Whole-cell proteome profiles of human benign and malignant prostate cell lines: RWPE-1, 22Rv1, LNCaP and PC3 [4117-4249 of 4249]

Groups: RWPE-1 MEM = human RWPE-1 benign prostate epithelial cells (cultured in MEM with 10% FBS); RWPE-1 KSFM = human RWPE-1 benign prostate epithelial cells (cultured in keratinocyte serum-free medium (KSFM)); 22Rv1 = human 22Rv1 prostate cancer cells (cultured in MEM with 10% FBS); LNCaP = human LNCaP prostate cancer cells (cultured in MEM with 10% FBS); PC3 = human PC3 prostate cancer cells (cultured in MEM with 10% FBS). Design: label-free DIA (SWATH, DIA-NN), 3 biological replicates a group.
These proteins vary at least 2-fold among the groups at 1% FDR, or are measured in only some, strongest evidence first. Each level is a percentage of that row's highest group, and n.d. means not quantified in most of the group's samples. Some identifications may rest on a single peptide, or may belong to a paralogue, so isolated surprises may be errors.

symbol,description,RWPE-1 MEM,RWPE-1 KSFM,22Rv1,LNCaP,PC3
DICER1,Endoribonuclease Dicer,100,86,69,50,62
TTC39A,Tetratricopeptide repeat protein 39A,n.d.,n.d.,100,41,n.d.
TLE5,TLE family member 5,100,42,50,66,66
ATG12,Ubiquitin-like protein ATG12,54,63,52,47,100
FUNDC1,FUN14 domain-containing protein 1,100,94,40,n.d.,53
ANKIB1,Ankyrin repeat and IBR domain-containing protein 1,n.d.,44,n.d.,100,92
FCF1,rRNA-processing protein FCF1 homolog,96,100,40,78,67
ST3GAL4,"CMP-N-acetylneuraminate-beta-galactosamide-alpha-2,3-sialyltransferase 4",80,48,50,44,100
GSKIP,GSK3B-interacting protein,68,48,77,62,100
CCDC186,Coiled-coil domain-containing protein 186,100,56,65,63,46
USP27X/USP22,Ubiquitin carboxyl-terminal hydrolase 27,53,48,60,100,61
OSTM1,Osteopetrosis-associated transmembrane protein 1,100,54,47,86,63
PPIP5K1,Inositol hexakisphosphate and diphosphoinositol-pentakisphosphate kinase 1,81,86,100,50,70
CAAP1,Caspase activity and apoptosis inhibitor 1,88,86,100,92,49
TREX1,Three-prime repair exonuclease 1,65,47,100,95,n.d.
DPYSL3,Dihydropyrimidinase-related protein 3,38,n.d.,72,46,100
ZFP36L1,mRNA decay activator protein ZFP36L1,100,72,46,n.d.,86
EVI5,Ecotropic viral integration site 5 protein homolog,n.d.,n.d.,45,50,100
SLC5A6,Sodium-dependent multivitamin transporter,56,52,42,100,68
NAPB,Beta-soluble NSF attachment protein,n.d.,n.d.,100,87,46
GPATCH11,G patch domain-containing protein 11,76,100,84,52,46
AHCYL2,Adenosylhomocysteinase 3,48,70,79,98,100
DCUN1D3,DCN1-like protein 3,n.d.,41,n.d.,42,100
PNKD,Probable thioesterase PNKD,n.d.,n.d.,52,100,48
ELOVL5,Very long chain fatty acid elongase 5,45,61,63,100,73
ARHGAP24,Rho GTPase-activating protein 24,41,56,n.d.,n.d.,100
SNTB1,Beta-1-syntrophin,n.d.,n.d.,n.d.,45,100
TAF8,Transcription initiation factor TFIID subunit 8,67,100,61,42,70
DNM1,Dynamin-1,42,50,69,50,100
DKK1/DKK2,Dickkopf-related protein 1,49,n.d.,n.d.,n.d.,100
CYTH3,Cytohesin-3,100,59,49,n.d.,56
AZI2,5-azacytidine-induced protein 2,n.d.,n.d.,49,93,100
ACOT9,"Acyl-coenzyme A thioesterase 9, mitochondrial",77,91,n.d.,65,100
ILRUN,Protein ILRUN,100,64,54,47,74
TANGO2,Transport and Golgi organization protein 2 homolog,n.d.,n.d.,62,100,47
VPS37B,Vacuolar protein sorting-associated protein 37B,78,43,n.d.,n.d.,100
SLC50A1,Sugar transporter SWEET1,n.d.,n.d.,100,42,n.d.
CEP104,Centrosomal protein of 104 kDa,n.d.,n.d.,n.d.,46,100
AS3MT,Arsenite methyltransferase,50,n.d.,100,64,77
NAALADL2,Inactive N-acetylated-alpha-linked acidic dipeptidase-like protein 2,n.d.,n.d.,44,100,46
SLC15A4,Solute carrier family 15 member 4,54,50,60,43,100
METTL5,rRNA N(6)-adenosine-methyltransferase METTL5,80,100,46,59,67
ASAP3,"Arf-GAP with SH3 domain, ANK repeat and PH domain-containing protein 3",82,100,n.d.,n.d.,50
ASB3,Ankyrin repeat and SOCS box protein 3,77,45,58,63,100
NCCRP1,F-box only protein 50,100,n.d.,n.d.,n.d.,47
EHF,ETS homologous factor,n.d.,n.d.,50,100,n.d.
TTL,Tubulin--tyrosine ligase,46,55,n.d.,63,100
TFE3,Transcription factor E3,87,78,48,77,100
RFX2,DNA-binding protein RFX2,87,100,44,83,49
RNPC3,RNA-binding region-containing protein 3,100,78,60,56,48
TMEM62,Transmembrane protein 62,60,48,87,80,100
FAM133B,Protein FAM133B,84,57,62,100,44
FBN2,Fibrillin-2,n.d.,n.d.,45,n.d.,100
RSBN1L,Lysine-specific demethylase RSBN1L,68,69,100,48,63
RND3,Rho-related GTP-binding protein RhoE,100,46,n.d.,n.d.,58
UBP1,Upstream-binding protein 1,44,n.d.,100,92,87
FNDC3B,Fibronectin type III domain-containing protein 3B,71,59,46,65,100
STN1,CST complex subunit STN1,55,100,50,45,51
HGFAC,Hepatocyte growth factor activator serine protease,100,n.d.,46,n.d.,90
NIPA1,Magnesium transporter NIPA1,52,47,n.d.,n.d.,100
GPS2,G protein pathway suppressor 2,100,87,84,55,49
TRMT13,tRNA:m(4)X modification enzyme TRM13 homolog,100,89,67,85,45
WDR17,WD repeat-containing protein 17,n.d.,100,72,54,45
SHROOM2,Protein Shroom2,63,59,48,100,57
MZT2B,Mitotic-spindle organizing protein 2B,100,87,82,45,98
UBR2,E3 ubiquitin-protein ligase UBR2,80,69,75,49,100
GUCY1A1,Guanylate cyclase soluble subunit alpha-1,n.d.,n.d.,n.d.,100,46
RNF170,E3 ubiquitin-protein ligase RNF170,48,48,52,67,100
MACC1,Metastasis-associated in colon cancer protein 1,100,48,n.d.,n.d.,n.d.
SLC2A4,"Solute carrier family 2, facilitated glucose transporter member 4",n.d.,n.d.,46,100,n.d.
TSTD1,Thiosulfate:glutathione sulfurtransferase,55,49,100,78,n.d.
SHFL,Shiftless antiviral inhibitor of ribosomal frameshifting protein,62,46,n.d.,57,100
AP1AR,AP-1 complex-associated regulatory protein,58,n.d.,100,91,47
MRPL42,Large ribosomal subunit protein mL42,60,88,75,100,50
ATL1,Atlastin-1,n.d.,n.d.,48,n.d.,100
PAXIP1,PAX-interacting protein 1,57,50,100,58,74
ZFAND5,AN1-type zinc finger protein 5,100,48,50,n.d.,n.d.
FKBPL,FK506-binding protein-like,94,100,82,48,84
RAB3IP,Rab-3A-interacting protein,53,n.d.,100,48,54
ZCCHC9,Zinc finger CCHC domain-containing protein 9,100,76,49,66,68
FHL2,Four and a half LIM domains protein 2,100,80,n.d.,n.d.,84
RIN2,Ras and Rab interactor 2,29,n.d.,49,41,100
USP36,Ubiquitin carboxyl-terminal hydrolase 36,72,59,61,50,100
TSPAN9,Tetraspanin-9,100,62,n.d.,53,49
PITPNM1,Membrane-associated phosphatidylinositol transfer protein 1,51,50,53,55,100
CA2,Carbonic anhydrase 2,82,100,n.d.,n.d.,n.d.
UGT1A6,UDP-glucuronosyltransferase 1A6,82,100,n.d.,n.d.,n.d.
GDA,Guanine deaminase,100,73,n.d.,n.d.,n.d.
COL17A1,Collagen alpha-1(XVII) chain,85,100,n.d.,n.d.,n.d.
TMT1B,Thiol S-methyltransferase TMT1B,n.d.,n.d.,100,n.d.,74
GBA3,Cytosolic beta-glucosidase,73,90,88,100,n.d.
UGT2B15,UDP-glucuronosyltransferase 2B15,67,n.d.,100,58,98
IFIT1,Antiviral innate immune response effector IFIT1,100,49,n.d.,69,100
H1-1,Histone H1.1,72,100,n.d.,n.d.,n.d.
GSTM2,Glutathione S-transferase Mu 2,n.d.,n.d.,74,n.d.,100
IMUP,Immortalization up-regulated protein,100,95,n.d.,n.d.,80
GPNMB,Transmembrane glycoprotein NMB,100,81,n.d.,n.d.,n.d.
TMEM40,Transmembrane protein 40,100,84,n.d.,n.d.,n.d.
CAVIN2,Caveolae-associated protein 2,90,100,n.d.,n.d.,n.d.
LGALS3,Galectin-3,100,92,n.d.,n.d.,89
RAB7B,Ras-related protein Rab-7b,91,100,n.d.,n.d.,n.d.
TSPAN8,Tetraspanin-8,n.d.,n.d.,100,n.d.,88
PPP1R14C,Protein phosphatase 1 regulatory subunit 14C,92,100,n.d.,n.d.,n.d.
LIN7A,Protein lin-7 homolog A,n.d.,n.d.,95,100,n.d.
ANXA8L1,Annexin A8-like protein 1,97,100,n.d.,n.d.,n.d.
POU4F1,"POU domain, class 4, transcription factor 1",98,n.d.,n.d.,100,n.d.
SPON2,Spondin-2,n.d.,n.d.,n.d.,100,n.d.
TSPY9/TSPY2/TSPY3/…,Testis-specific Y-encoded protein 9,n.d.,n.d.,n.d.,100,n.d.
SOD3,Extracellular superoxide dismutase [Cu-Zn],n.d.,n.d.,n.d.,n.d.,100
SPARC,SPARC,n.d.,n.d.,n.d.,n.d.,100
ATP1A3,Sodium/potassium-transporting ATPase subunit alpha-3,n.d.,n.d.,100,n.d.,n.d.
MSMP,Prostate-associated microseminoprotein,n.d.,n.d.,n.d.,n.d.,100
MFSD4A,Major facilitator superfamily domain-containing protein 4A,n.d.,n.d.,100,n.d.,n.d.
CTAG1A,Cancer/testis antigen 1,n.d.,n.d.,100,n.d.,n.d.
FAM161A,Protein FAM161A,n.d.,n.d.,100,n.d.,n.d.
CTHRC1,Collagen triple helix repeat-containing protein 1,n.d.,n.d.,n.d.,n.d.,100
FBP2,"Fructose-1,6-bisphosphatase isozyme 2",n.d.,n.d.,n.d.,n.d.,100
CTAG2,Cancer/testis antigen 2,n.d.,n.d.,100,n.d.,n.d.
SPRY4,Protein sprouty homolog 4,n.d.,n.d.,n.d.,n.d.,100
HAS3,Hyaluronan synthase 3,n.d.,n.d.,n.d.,n.d.,100
VIL1,Villin-1,n.d.,n.d.,100,n.d.,n.d.
HSD17B2,17-beta-hydroxysteroid dehydrogenase type 2,n.d.,n.d.,n.d.,n.d.,100
MAGEA10,Melanoma-associated antigen 10,n.d.,n.d.,n.d.,100,n.d.
PLCXD3,PI-PLC X domain-containing protein 3,n.d.,n.d.,n.d.,n.d.,100
NT5E,5'-nucleotidase,n.d.,n.d.,n.d.,n.d.,100
HSPB6,Heat shock protein beta-6,n.d.,n.d.,100,n.d.,n.d.
OAS2,2'-5'-oligoadenylate synthase 2,n.d.,n.d.,n.d.,n.d.,100
NEFL,Neurofilament light polypeptide,n.d.,n.d.,n.d.,n.d.,100
PGAM2,Phosphoglycerate mutase 2,n.d.,n.d.,100,n.d.,n.d.
PGM5,Phosphoglucomutase-like protein 5,n.d.,n.d.,n.d.,n.d.,100
NGEF,Ephexin-1,n.d.,n.d.,n.d.,n.d.,100
TMEM45B,Transmembrane protein 45B,n.d.,n.d.,n.d.,n.d.,100
TRIM9,E3 ubiquitin-protein ligase TRIM9,n.d.,n.d.,n.d.,n.d.,100